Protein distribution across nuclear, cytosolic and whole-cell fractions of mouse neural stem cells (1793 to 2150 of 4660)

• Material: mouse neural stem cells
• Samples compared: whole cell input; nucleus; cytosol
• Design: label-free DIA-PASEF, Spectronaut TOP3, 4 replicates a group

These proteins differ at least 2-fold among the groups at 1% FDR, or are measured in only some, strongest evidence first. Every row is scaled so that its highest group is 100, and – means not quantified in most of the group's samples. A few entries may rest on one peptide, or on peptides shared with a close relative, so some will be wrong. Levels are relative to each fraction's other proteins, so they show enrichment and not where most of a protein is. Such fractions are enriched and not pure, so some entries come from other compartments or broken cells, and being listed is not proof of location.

| Gene | Name | whole cell input | nucleus | cytosol |
| --- | --- | --- | --- | --- |
| Jarid2 | Protein Jumonji | 38 | 100 | 17 |
| Rpgr | X-linked retinitis pigmentosa GTPase regulator | 71 | 24 | 100 |
| Rpl10a | Large ribosomal subunit protein uL1 | 56 | 23 | 100 |
| H1-4 | Histone H1.4 | 25 | 100 | 17 |
| Vapa | Vesicle-associated membrane protein-associated protein A | 65 | 100 | 21 |
| Coro7 | Coronin-7 | 61 | 19 | 100 |
| Colgalt1 | Procollagen galactosyltransferase 1 | 64 | 100 | 23 |
| Atg101 | Autophagy-related protein 101 | 100 | 15 | 82 |
| Gid8 | Glucose-induced degradation protein 8 homolog | 55 | 24 | 100 |
| Klhdc4 | Kelch domain-containing protein 4 | 65 | 27 | 100 |
| Ppm1e | Protein phosphatase 1E | 63 | 16 | 100 |
| Eif3k | Eukaryotic translation initiation factor 3 subunit K | 55 | 25 | 100 |
| Sf3a3 | Splicing factor 3A subunit 3 | 25 | 100 | 25 |
| Mcm3ap | Germinal-center associated nuclear protein | 68 | 100 | 16 |
| Fbxo28 | F-box only protein 28 | 29 | 100 | 17 |
| Tusc3 | Dolichyl-diphosphooligosaccharide--protein glycosyltransferase subunit TUSC3 | 42 | 100 | 20 |
| Wdr73 | Integrator complex assembly factor WDR73 | 47 | 16 | 100 |
| Tial1 | Nucleolysin TIAR | 37 | 100 | 27 |
| Naf1 | H/ACA ribonucleoprotein complex non-core subunit NAF1 | 68 | 23 | 100 |
| Osbpl8 | Oxysterol-binding protein-related protein 8 | 59 | 100 | 20 |
| Vps26c | Vacuolar protein sorting-associated protein 26C | 79 | 25 | 100 |
| Cdk1 | Cyclin-dependent kinase 1 | 54 | 25 | 100 |
| Dpy19l1 | Protein C-mannosyl-transferase DPY19L1 | 82 | 100 | 22 |
| Tnfaip8 | Tumor necrosis factor alpha-induced protein 8 | 48 | 20 | 100 |
| Mms19 | MMS19 nucleotide excision repair protein homolog | 61 | 17 | 100 |
| Soat1 | Sterol O-acyltransferase 1 | 100 | 89 | 16 |
| Uaca | Uveal autoantigen with coiled-coil domains and ankyrin repeats | 39 | 100 | 23 |
| Hsd17b12 | Very-long-chain 3-oxoacyl-CoA reductase | 56 | 100 | 24 |
| Zkscan1 | Zinc finger protein with KRAB and SCAN domains 1 | 39 | 100 | 21 |
| Shmt2 | Serine hydroxymethyltransferase, mitochondrial | 35 | 100 | 22 |
| Ubqln1 | Ubiquilin-1 | 66 | 18 | 100 |
| Magi3 | Membrane-associated guanylate kinase, WW and PDZ domain-containing protein 3 | 19 | 100 | 24 |
| Bud31 | Protein BUD31 homolog | 26 | 100 | 29 |
| Ubr3 | E3 ubiquitin-protein ligase UBR3 | 66 | 22 | 100 |
| Prc1 | Protein regulator of cytokinesis 1 | 42 | 100 | 26 |
| Ppef2 | Serine/threonine-protein phosphatase with EF-hands 2 | 55 | 25 | 100 |
| Mapk12 | Mitogen-activated protein kinase 12 | 100 | 9 | 73 |
| R3hcc1 | R3H and coiled-coil domain-containing protein 1 | 62 | 20 | 100 |
| Pwwp2a | PWWP domain-containing protein 2A | 19 | 100 | 13 |
| Tut7 | Terminal uridylyltransferase 7 | 59 | 27 | 100 |
| Impdh1 | Inosine-5'-monophosphate dehydrogenase 1 | 100 | 17 | 76 |
| Rps26 | Small ribosomal subunit protein eS26 | 50 | 26 | 100 |
| Gtf3c4 | General transcription factor 3C polypeptide 4 | 37 | 100 | 27 |
| Myo5a | Unconventional myosin-Va | 60 | 27 | 100 |
| Neurod1 | Neurogenic differentiation factor 1 | 28 | 100 | 13 |
| Ppp1r1a | Protein phosphatase 1 regulatory subunit 1A | 58 | 15 | 100 |
| Sun2 | SUN domain-containing protein 2 | 29 | 100 | – |
| Igf2bp3 | Insulin-like growth factor 2 mRNA-binding protein 3 | 57 | 28 | 100 |
| Nup93 | Nuclear pore complex protein Nup93 | 46 | 100 | 23 |
| Snf8 | Vacuolar-sorting protein SNF8 | 65 | 27 | 100 |
| Ung | Uracil-DNA glycosylase | 53 | 100 | 24 |
| Wdr5 | WD repeat-containing protein 5 | 34 | 100 | 27 |
| Cbl | E3 ubiquitin-protein ligase CBL | 100 | 22 | 81 |
| Prdm4 | PR domain zinc finger protein 4 | 34 | 100 | 12 |
| Tead2 | Transcriptional enhancer factor TEF-4 | 30 | 100 | 20 |
| Rilpl1 | RILP-like protein 1 | 61 | 27 | 100 |
| Gatad1 | GATA zinc finger domain-containing protein 1 | 30 | 100 | 20 |
| Nr2f6 | Nuclear receptor subfamily 2 group F member 6 | 41 | 100 | 21 |
| Scd4 | Stearoyl-CoA desaturase 4 | 100 | 65 | 15 |
| Ugdh | UDP-glucose 6-dehydrogenase | 50 | 17 | 100 |
| Gid4 | Glucose-induced degradation protein 4 homolog | 46 | 23 | 100 |
| Atxn2l | Ataxin-2-like protein | 66 | 27 | 100 |
| Arpc2 | Actin-related protein 2/3 complex subunit 2 | 51 | 28 | 100 |
| Slc27a1 | Long-chain fatty acid transport protein 1 | 55 | 100 | 15 |
| Myo1b | Unconventional myosin-Ib | 47 | 100 | 20 |
| Anxa7 | Annexin A7 | 74 | 22 | 100 |
| Tnrc6b | Trinucleotide repeat-containing gene 6B protein | 58 | 25 | 100 |
| Snap29 | Synaptosomal-associated protein 29 | 100 | 18 | 54 |
| Xiap | E3 ubiquitin-protein ligase XIAP | 69 | 20 | 100 |
| Aspm | Abnormal spindle-like microcephaly-associated protein homolog | 58 | 21 | 100 |
| Fsaf1 | 40S small subunit processome assembly factor 1 | 24 | 100 | 28 |
| Atg16l1 | Autophagy-related protein 16-1 | 65 | 25 | 100 |
| Ilf3 | Interleukin enhancer-binding factor 3 | 26 | 100 | 35 |
| Tmbim6 | Bax inhibitor 1 | 37 | 100 | 19 |
| Ap1s1 | AP-1 complex subunit sigma-1A | 84 | 28 | 100 |
| Nos1ap | Carboxyl-terminal PDZ ligand of neuronal nitric oxide synthase protein | 32 | 100 | 25 |
| Dtd2 | D-aminoacyl-tRNA deacylase 2 | 51 | 24 | 100 |
| Aagab | Alpha- and gamma-adaptin-binding protein p34 | 73 | 24 | 100 |
| Pak3 | Serine/threonine-protein kinase PAK 3 | 75 | 26 | 100 |
| Tmem263 | Transmembrane protein 263 | 13 | 100 | 50 |
| Arpc3 | Actin-related protein 2/3 complex subunit 3 | 58 | 27 | 100 |
| Ints6l | Integrator complex subunit 6-like | 25 | 100 | 24 |
| Pex1 | Peroxisomal ATPase PEX1 | 37 | 100 | 24 |
| Ccdc86 | Coiled-coil domain-containing protein 86 | 20 | 100 | 21 |
| Med15 | Mediator of RNA polymerase II transcription subunit 15 | 37 | 100 | 21 |
| Bag2 | BAG family molecular chaperone regulator 2 | 54 | 26 | 100 |
| Alg3 | Dol-P-Man:Man(5)GlcNAc(2)-PP-Dol alpha-1,3-mannosyltransferase | 63 | 100 | 11 |
| Rassf1 | Ras association domain-containing protein 1 | 18 | 100 | 20 |
| Aebp2 | Zinc finger protein AEBP2 | 31 | 100 | 26 |
| Sh3pxd2b | SH3 and PX domain-containing protein 2B | 45 | 100 | 26 |
| Mettl13 | eEF1A lysine and N-terminal methyltransferase | 65 | 28 | 100 |
| Rbbp9 | Serine hydrolase RBBP9 | 35 | 5 | 100 |
| Ppan | Suppressor of SWI4 1 homolog | 28 | 100 | 20 |
| Rpl23 | Large ribosomal subunit protein uL14 | 63 | 28 | 100 |
| Hnrnpu | Heterogeneous nuclear ribonucleoprotein U | 25 | 100 | 28 |
| Rnf168 | E3 ubiquitin-protein ligase RNF168 | 43 | 100 | 26 |
| Tbcel | Tubulin-specific chaperone cofactor E-like protein | 61 | 21 | 100 |
| Nudt4 | Diphosphoinositol polyphosphate phosphohydrolase 2 | 48 | 18 | 100 |
| Cir1 | Corepressor interacting with RBPJ 1 | 47 | 100 | 25 |
| Cxxc5 | CXXC-type zinc finger protein 5 | 25 | 100 | – |
| Epb41l5 | Band 4.1-like protein 5 | 39 | 100 | 27 |
| Pi4kb | Phosphatidylinositol 4-kinase beta | 96 | 26 | 100 |
| Pias1 | E3 SUMO-protein ligase PIAS1 | 71 | 100 | 25 |
| Bcor | BCL-6 corepressor | 22 | 100 | 10 |
| Med13 | Mediator of RNA polymerase II transcription subunit 13 | 37 | 100 | 26 |
| Usp1 | Ubiquitin carboxyl-terminal hydrolase 1 | 44 | 100 | 27 |
| Zbtb17 | Zinc finger and BTB domain-containing protein 17 | 32 | 100 | 24 |
| Sel1l | Protein sel-1 homolog 1 | 73 | 100 | 17 |
| Rest | RE1-silencing transcription factor | 10 | 100 | – |
| Uevld | Ubiquitin-conjugating enzyme E2 variant 3 | 97 | 23 | 100 |
| Capza2 | F-actin-capping protein subunit alpha-2 | 53 | 29 | 100 |
| B3galt6 | Beta-1,3-galactosyltransferase 6 | 46 | 100 | 17 |
| Lyar | Cell growth-regulating nucleolar protein | 32 | 100 | 22 |
| Cpsf2 | Cleavage and polyadenylation specificity factor subunit 2 | 29 | 100 | 28 |
| Samd1 | Sterile alpha motif domain-containing protein 1 | 42 | 100 | 20 |
| Gpc4 | Glypican-4 | 24 | 100 | 23 |
| Kmt2b | Histone-lysine N-methyltransferase 2B | 36 | 100 | 14 |
| Brcc3 | Lys-63-specific deubiquitinase BRCC36 | 56 | 28 | 100 |
| Cdca5 | Sororin | 33 | 100 | 14 |
| Alkbh6 | Probable RNA/DNA demethylase ALKBH6 | 90 | 27 | 100 |
| Sephs2 | Selenide, water dikinase 2 | 72 | 25 | 100 |
| Ncoa2 | Nuclear receptor coactivator 2 | 100 | 25 | 86 |
| Gmeb2 | Glucocorticoid modulatory element-binding protein 2 | 37 | 100 | 24 |
| Trim44 | Tripartite motif-containing protein 44 | 52 | 20 | 100 |
| Usp8 | Ubiquitin carboxyl-terminal hydrolase 8 | 69 | 27 | 100 |
| Sec63 | Translocation protein SEC63 homolog | 69 | 100 | 18 |
| Zc3h11a | Zinc finger CCCH domain-containing protein 11A | 31 | 100 | 28 |
| Tmem33 | Transmembrane protein 33 | 100 | 79 | 22 |
| Arl6ip5 | PRA1 family protein 3 | 67 | 100 | 18 |
| Spats2 | Spermatogenesis-associated serine-rich protein 2 | 57 | 27 | 100 |
| Gps1 | COP9 signalosome complex subunit 1 | 60 | 28 | 100 |
| Drg1 | Developmentally-regulated GTP-binding protein 1 | 56 | 28 | 100 |
| Tmsb4x | Thymosin beta-4 | 100 | 12 | – |
| Rxra | Retinoic acid receptor RXR-alpha | 96 | 100 | 17 |
| Amph | Amphiphysin | 82 | 27 | 100 |
| Dpp8 | Dipeptidyl peptidase 8 | 61 | 14 | 100 |
| Cog2 | Conserved oligomeric Golgi complex subunit 2 | 73 | 25 | 100 |
| Tmx3 | Protein disulfide-isomerase TMX3 | 78 | 100 | 16 |
| Spg21 | Maspardin | 77 | 28 | 100 |
| Pip4k2c | Phosphatidylinositol 5-phosphate 4-kinase type-2 gamma | 61 | 27 | 100 |
| Klc1 | Kinesin light chain 1 | 66 | 30 | 100 |
| Mrrf | Ribosome-recycling factor, mitochondrial | 31 | 100 | 21 |
| Q5EBG8 | Uncharacterized protein C1orf50 homolog | 49 | 14 | 100 |
| Rbm12 | RNA-binding protein 12 | 98 | 26 | 100 |
| Prp4k | Serine/threonine-protein kinase PRP4 homolog | 29 | 100 | 28 |
| Usp38 | Ubiquitin carboxyl-terminal hydrolase 38 | 66 | 24 | 100 |
| Msh6 | DNA mismatch repair protein Msh6 | 67 | 26 | 100 |
| Msto1 | Protein misato homolog 1 | 91 | 26 | 100 |
| Tra2b | Transformer-2 protein homolog beta | 24 | 100 | 30 |
| Casc3 | Protein CASC3 | 66 | 29 | 100 |
| Atf7 | Cyclic AMP-dependent transcription factor ATF-7 | 36 | 100 | 21 |
| Rrp12 | RRP12-like protein | 31 | 100 | 29 |
| Usp4 | Ubiquitin carboxyl-terminal hydrolase 4 | 55 | 17 | 100 |
| Mdm1 | Nuclear protein MDM1 | 28 | 100 | 21 |
| Ints1 | Integrator complex subunit 1 | 40 | 100 | 24 |
| Ttc3 | E3 ubiquitin-protein ligase TTC3 | 64 | 22 | 100 |
| Zdbf2 | DBF4-type zinc finger-containing protein 2 homolog | 42 | 100 | 22 |
| Ing2 | Inhibitor of growth protein 2 | 43 | 100 | 19 |
| Rps20 | Small ribosomal subunit protein uS10 | 57 | 25 | 100 |
| Tanc1 | Protein TANC1 | 36 | 100 | 22 |
| Ddx17 | Probable ATP-dependent RNA helicase DDX17 | 25 | 100 | 25 |
| Kdm4c | Lysine-specific demethylase 4C | 32 | 100 | 16 |
| Ap1b1 | AP-1 complex subunit beta-1 | 68 | 28 | 100 |
| Sbno1 | Protein strawberry notch homolog 1 | 100 | 24 | 81 |
| Enc1 | Ectoderm-neural cortex protein 1 | 61 | 20 | 100 |
| Calb2 | Calretinin | 46 | 14 | 100 |
| Cbll1 | E3 ubiquitin-protein ligase Hakai | 31 | 100 | 28 |
| Prrc1 | Protein PRRC1 | 81 | 28 | 100 |
| Twf1 | Twinfilin-1 | 62 | 26 | 100 |
| Ticrr | Treslin | 39 | 100 | 25 |
| Ccsap | Centriole, cilia and spindle-associated protein | 24 | 100 | 23 |
| Ca14 | Carbonic anhydrase 14 | 30 | 100 | 23 |
| Naxd | ATP-dependent (S)-NAD(P)H-hydrate dehydratase | 68 | 25 | 100 |
| Ybx1 | Y-box-binding protein 1 | 56 | 28 | 100 |
| Nsmce2 | E3 SUMO-protein ligase NSE2 | 54 | 100 | 26 |
| Kif20b | Kinesin-like protein KIF20B | 51 | 100 | 25 |
| Jagn1 | Protein jagunal homolog 1 | 81 | 100 | 19 |
| Dnajb12 | DnaJ homolog subfamily B member 12 | 70 | 100 | 24 |
| Utp18 | U3 small nucleolar RNA-associated protein 18 homolog | 25 | 100 | 36 |
| Ubr5 | E3 ubiquitin-protein ligase UBR5 | 56 | 24 | 100 |
| Adarb1 | Double-stranded RNA-specific editase 1 | 28 | 100 | 32 |
| Mef2a | Myocyte-specific enhancer factor 2A | 63 | 22 | 100 |
| Msl2 | E3 ubiquitin-protein ligase MSL2 | 33 | 100 | 15 |
| Ubp1 | Upstream-binding protein 1 | 31 | 100 | 25 |
| Slc2a1 | Solute carrier family 2, facilitated glucose transporter member 1 | 67 | 100 | 28 |
| Luc7l3 | Luc7-like protein 3 | 41 | 100 | 28 |
| Sar1a | Small COPII coat GTPase SAR1A | 100 | 34 | 17 |
| Noc4l | Nucleolar complex protein 4 homolog | 32 | 100 | 28 |
| Crbn | Protein cereblon | 56 | 11 | 100 |
| Tmem164 | Transmembrane protein 164 | 75 | 100 | 9 |
| Smn1 | Survival motor neuron protein | 59 | 23 | 100 |
| Cdipt | CDP-diacylglycerol--inositol 3-phosphatidyltransferase | 100 | 84 | 24 |
| Cbfb | Core-binding factor subunit beta | 57 | 15 | 100 |
| FAM120A | Constitutive coactivator of PPAR-gamma-like protein 1 | 59 | 28 | 100 |
| Anxa4 | Annexin A4 | 79 | 15 | 100 |
| Srsf7 | Serine/arginine-rich splicing factor 7 | 27 | 100 | 33 |
| Rnf214 | RING finger protein 214 | 75 | 26 | 100 |
| Podxl | Podocalyxin | 50 | 100 | 24 |
| Arid4a | AT-rich interactive domain-containing protein 4A | 35 | 100 | 21 |
| Ccdc167 | Coiled-coil domain-containing protein 167 | 74 | 100 | 22 |
| Arfgap2 | ADP-ribosylation factor GTPase-activating protein 2 | 100 | 59 | 19 |
| Sf3b3 | Splicing factor 3B subunit 3 | 28 | 100 | 31 |
| Tmcc2 | Transmembrane and coiled-coil domains protein 2 | 85 | 100 | 11 |
| Snap47 | Synaptosomal-associated protein 47 | 100 | 22 | 65 |
| Nol10 | Nucleolar protein 10 | 28 | 100 | 27 |
| Acbd5 | Acyl-CoA-binding domain-containing protein 5 | 52 | 100 | 23 |
| Aptx | Aprataxin | 30 | 100 | 36 |
| Hdac10 | Polyamine deacetylase HDAC10 | 57 | 17 | 100 |
| Sec23b | Protein transport protein Sec23B | 78 | 29 | 100 |
| Kifc1 | Kinesin-like protein KIFC1 | 42 | 100 | 24 |
| Plin3 | Perilipin-3 | 98 | 21 | 100 |
| Utp11 | Probable U3 small nucleolar RNA-associated protein 11 | 40 | 100 | 24 |
| Chd8 | Chromodomain-helicase-DNA-binding protein 8 | 44 | 100 | 29 |
| Spag7 | Sperm-associated antigen 7 | 100 | 25 | 90 |
| Ubtfl1 | Upstream-binding factor 1-like protein 1 | 21 | 100 | 34 |
| Sptlc1 | Serine palmitoyltransferase 1 | 84 | 100 | 21 |
| Tet1 | Methylcytosine dioxygenase TET1 | 25 | 100 | 20 |
| Smg9 | Nonsense-mediated mRNA decay factor SMG9 | 68 | 28 | 100 |
| Snrpb2 | U2 small nuclear ribonucleoprotein B'' | 29 | 100 | 34 |
| Bax | Apoptosis regulator BAX | 72 | 25 | 100 |
| Ube2e3 | Ubiquitin-conjugating enzyme E2 E3 | 53 | 25 | 100 |
| Ddx41 | Probable ATP-dependent RNA helicase DDX41 | 34 | 100 | 31 |
| Birc6 | Dual E2 ubiquitin-conjugating enzyme/E3 ubiquitin-protein ligase BIRC6 | 66 | 27 | 100 |
| Cdc37l1 | Hsp90 co-chaperone Cdc37-like 1 | 66 | 20 | 100 |
| Znf281 | Zinc finger protein 281 | 57 | 100 | 24 |
| Med6 | Mediator of RNA polymerase II transcription subunit 6 | 43 | 100 | 30 |
| Elp6 | Elongator complex protein 6 | 75 | 24 | 100 |
| Sec62 | Translocation protein SEC62 | 67 | 100 | 23 |
| Rps21 | Small ribosomal subunit protein eS21 | 29 | 16 | 100 |
| Cyria | CYFIP-related Rac1 interactor A | 65 | 20 | 100 |
| Tle5 | TLE family member 5 | 77 | 24 | 100 |
| Ube2z | Ubiquitin-conjugating enzyme E2 Z | 100 | 28 | 89 |
| Map2k1 | Dual specificity mitogen-activated protein kinase kinase 1 | 77 | 26 | 100 |
| Asb6 | Ankyrin repeat and SOCS box protein 6 | 85 | 25 | 100 |
| Cul2 | Cullin-2 | 56 | 31 | 100 |
| Uck1 | Uridine-cytidine kinase 1 | 45 | 24 | 100 |
| Prrc2b | Protein PRRC2B | 52 | 25 | 100 |
| Cops7b | COP9 signalosome complex subunit 7b | 55 | 29 | 100 |
| Med12 | Mediator of RNA polymerase II transcription subunit 12 | 35 | 100 | 22 |
| Polr1e | DNA-directed RNA polymerase I subunit RPA49 | 30 | 100 | 25 |
| Tcaf2 | TRPM8 channel-associated factor 2 | 57 | 23 | 100 |
| Cenpk | Centromere protein K | 66 | 18 | 100 |
| Cdh2 | Cadherin-2 | 39 | 100 | 23 |
| Snx13 | Sorting nexin-13 | 15 | 100 | 12 |
| Casp8ap2 | CASP8-associated protein 2 | 40 | 100 | 20 |
| Hnrnph2 | Heterogeneous nuclear ribonucleoprotein H2 | 35 | 100 | 27 |
| Get4 | Golgi to ER traffic protein 4 homolog | 76 | 30 | 100 |
| Mid1ip1 | Mid1-interacting protein 1 | 77 | 25 | 100 |
| Mettl4 | N(6)-adenine-specific methyltransferase METTL4 | 66 | 24 | 100 |
| Prrx1 | Paired mesoderm homeobox protein 1 | 60 | 100 | 25 |
| Gins1 | DNA replication complex GINS protein PSF1 | 42 | 23 | 100 |
| Ppp2r1b | Serine/threonine-protein phosphatase 2A 65 kDa regulatory subunit A beta isoform | 56 | 30 | 100 |
| Pank4 | 4'-phosphopantetheine phosphatase | 64 | 22 | 100 |
| Rpl31 | Large ribosomal subunit protein eL31 | 55 | 26 | 100 |
| Dhx33 | ATP-dependent RNA helicase DHX33 | 30 | 100 | 24 |
| Zyg11b | Protein zyg-11 homolog B | 64 | 29 | 100 |
| Celsr1 | Cadherin EGF LAG seven-pass G-type receptor 1 | 48 | 100 | 28 |
| Eif3a | Eukaryotic translation initiation factor 3 subunit A | 59 | 27 | 100 |
| Med14 | Mediator of RNA polymerase II transcription subunit 14 | 37 | 100 | 25 |
| Kdm4b | Lysine-specific demethylase 4B | 36 | 100 | 28 |
| Ptpn23 | Tyrosine-protein phosphatase non-receptor type 23 | 100 | 23 | 90 |
| Aldoc | Fructose-bisphosphate aldolase C | 55 | 20 | 100 |
| Ccdc43 | Coiled-coil domain-containing protein 43 | 74 | 28 | 100 |
| Lrrc8c | Volume-regulated anion channel subunit LRRC8C | 50 | 100 | 23 |
| Rrp1b | Ribosomal RNA processing protein 1 homolog B | 17 | 100 | 17 |
| Pef1 | Peflin | 79 | 31 | 100 |
| Snx12 | Sorting nexin-12 | 88 | 27 | 100 |
| Chek2 | Serine/threonine-protein kinase Chk2 | 81 | 27 | 100 |
| Cenpa | Histone H3-like centromeric protein A | 17 | 100 | 23 |
| Birc2 | Baculoviral IAP repeat-containing protein 2 | 56 | 15 | 100 |
| Ice1 | Little elongation complex subunit 1 | 42 | 100 | 19 |
| Cyth1 | Cytohesin-1 | 28 | 100 | 20 |
| Sec22b | Vesicle-trafficking protein SEC22b | 84 | 100 | 22 |
| Spc24 | Kinetochore protein Spc24 | 75 | 32 | 100 |
| Dpf1 | Zinc finger protein neuro-d4 | 27 | 100 | 17 |
| Cnst | Consortin | 72 | 100 | 18 |
| Fig4 | Polyphosphoinositide phosphatase | 75 | 25 | 100 |
| Rbm19 | Probable RNA-binding protein 19 | 42 | 100 | 29 |
| Copz1 | Coatomer subunit zeta-1 | 98 | 30 | 100 |
| Dhx29 | ATP-dependent RNA helicase DHX29 | 61 | 30 | 100 |
| Blvrb | Flavin reductase (NADPH) | 54 | 17 | 100 |
| Sf3b6 | Splicing factor 3B subunit 6 | 33 | 100 | 31 |
| Hypk | Huntingtin-interacting protein K | 55 | 20 | 100 |
| Selenoi | Ethanolaminephosphotransferase 1 | 50 | 100 | 16 |
| Elp3 | Elongator complex protein 3 | 60 | 31 | 100 |
| Tle3 | Transducin-like enhancer protein 3 | 78 | 31 | 100 |
| Mbip | MAP3K12-binding inhibitory protein 1 | 26 | 100 | 41 |
| Q3TTL0 | Uncharacterized protein C3orf38 homolog | 50 | 21 | 100 |
| Eml4 | Echinoderm microtubule-associated protein-like 4 | 59 | 29 | 100 |
| Gsn | Gelsolin | 61 | 26 | 100 |
| Spag9 | C-Jun-amino-terminal kinase-interacting protein 4 | 65 | 31 | 100 |
| Ints2 | Integrator complex subunit 2 | 46 | 100 | 28 |
| Zhx3 | Zinc fingers and homeoboxes protein 3 | 45 | 100 | 25 |
| Mecr | Enoyl-[acyl-carrier-protein] reductase, mitochondrial | 37 | 100 | 26 |
| Lrrc14 | Leucine-rich repeat-containing protein 14 | 58 | 20 | 100 |
| Snrpa | U1 small nuclear ribonucleoprotein A | 31 | 100 | 31 |
| Htatsf1 | 17S U2 SnRNP complex component HTATSF1 | 55 | 27 | 100 |
| Daxx | Death domain-associated protein 6 | 34 | 100 | 26 |
| Casp2 | Caspase-2 | 77 | 26 | 100 |
| Rlim | E3 ubiquitin-protein ligase RLIM | 48 | 100 | 28 |
| Ptpra | Receptor-type tyrosine-protein phosphatase alpha | 41 | 100 | 24 |
| Gemin6 | Gem-associated protein 6 | 62 | 20 | 100 |
| Lin9 | Protein lin-9 homolog | 36 | 100 | 30 |
| Commd3 | COMM domain-containing protein 3 | 65 | 24 | 100 |
| Aatf | Protein AATF | 27 | 100 | 25 |
| Paf1 | RNA polymerase II-associated factor 1 homolog | 29 | 100 | 29 |
| Med26 | Mediator of RNA polymerase II transcription subunit 26 | 33 | 100 | 25 |
| Galnt2 | Polypeptide N-acetylgalactosaminyltransferase 2 | 84 | 100 | 23 |
| Far1 | Fatty acyl-CoA reductase 1 | 70 | 100 | 28 |
| Pls1 | Plastin-1 | 67 | 22 | 100 |
| Map7d1 | MAP7 domain-containing protein 1 | 22 | 58 | 100 |
| Rplp0 | Large ribosomal subunit protein uL10 | 59 | 25 | 100 |
| Rrp15 | RRP15-like protein | 33 | 100 | 25 |
| Abhd6 | Monoacylglycerol lipase ABHD6 | 81 | 100 | 24 |
| Snx5 | Sorting nexin-5 | 89 | 30 | 100 |
| Tmem41b | Transmembrane protein 41B | 48 | 100 | 20 |
| Atxn2 | Ataxin-2 | 63 | 27 | 100 |
| Rbm39 | RNA-binding protein 39 | 41 | 100 | 25 |
| Spen | Msx2-interacting protein | 29 | 100 | 35 |
| Foxk2 | Forkhead box protein K2 | 42 | 100 | 29 |
| Slc7a5 | Large neutral amino acids transporter small subunit 1 | 53 | 100 | 28 |
| Psmd10 | 26S proteasome non-ATPase regulatory subunit 10 | 59 | 29 | 100 |
| Tyw3 | tRNA wybutosine-synthesizing protein 3 homolog | 50 | 25 | 100 |
| Tubb4a | Tubulin beta-4A chain | 58 | 19 | 100 |
| Kdm5b | Lysine-specific demethylase 5B | 30 | 100 | 23 |
| Ankrd52 | Serine/threonine-protein phosphatase 6 regulatory ankyrin repeat subunit C | 61 | 27 | 100 |
| Gtf2ird1 | General transcription factor II-I repeat domain-containing protein 1 | 27 | 100 | 21 |
| Znf618 | Zinc finger protein 618 | 38 | 100 | 25 |
| Ppcs | Phosphopantothenate--cysteine ligase | 55 | 17 | 100 |
| Lrrc8a | Volume-regulated anion channel subunit LRRC8A | 43 | 100 | 23 |
| Pnkp | Bifunctional polynucleotide phosphatase/kinase | 32 | 100 | 31 |
| Trip12 | E3 ubiquitin-protein ligase TRIP12 | 36 | 100 | 26 |
| Pik3c3 | Phosphatidylinositol 3-kinase catalytic subunit type 3 | 86 | 21 | 100 |
| Gmppa | Mannose-1-phosphate guanylyltransferase regulatory subunit alpha | 56 | 22 | 100 |
| Elovl1 | Very long chain fatty acid elongase 1 | 100 | 78 | 14 |
| Hmg20b | SWI/SNF-related matrix-associated actin-dependent regulator of chromatin subfamily E member 1-related | 43 | 100 | 28 |
| Vangl2 | Vang-like protein 2 | 47 | 100 | 27 |
| Parg | Poly(ADP-ribose) glycohydrolase | 67 | 34 | 100 |
| Rpl4 | Large ribosomal subunit protein uL4 | 57 | 24 | 100 |
| Stk3 | Serine/threonine-protein kinase 3 | 71 | 28 | 100 |
| Ivns1abp | Influenza virus NS1A-binding protein homolog | 52 | 22 | 100 |
| Sccpdh | Saccharopine dehydrogenase-like oxidoreductase | 61 | 100 | 30 |
| Hes5 | Transcription factor HES-5 | 22 | 100 | – |
| Gjc1 | Gap junction gamma-1 protein | 40 | 100 | 22 |
| Q3U6N9 | UPF0488 protein C8orf33 homolog | 52 | 30 | 100 |
| Actr3 | Actin-related protein 3 | 54 | 29 | 100 |
| Gltp | Glycolipid transfer protein | 89 | 24 | 100 |
| Zw10 | Centromere/kinetochore protein zw10 homolog | 77 | 28 | 100 |
| Nmt1 | Glycylpeptide N-tetradecanoyltransferase 1 | 57 | 32 | 100 |
| Ssh2 | Protein phosphatase Slingshot homolog 2 | 60 | 27 | 100 |
| Ppp2r5e | Serine/threonine-protein phosphatase 2A 56 kDa regulatory subunit epsilon isoform | 58 | 29 | 100 |
| Xylb | Xylulose kinase | 53 | 22 | 100 |
| Adpgk | ADP-dependent glucokinase | 90 | 100 | 17 |
| Rad54l2 | Helicase ARIP4 | 97 | 30 | 100 |
| Hid1 | Protein HID1 | 78 | 27 | 100 |
| Dvl2 | Segment polarity protein dishevelled homolog DVL-2 | 100 | 28 | 96 |
| Snrnp70 | U1 small nuclear ribonucleoprotein 70 kDa | 29 | 100 | 33 |
| Mboat2 | Membrane-bound glycerophospholipid O-acyltransferase 2 | 100 | 78 | 24 |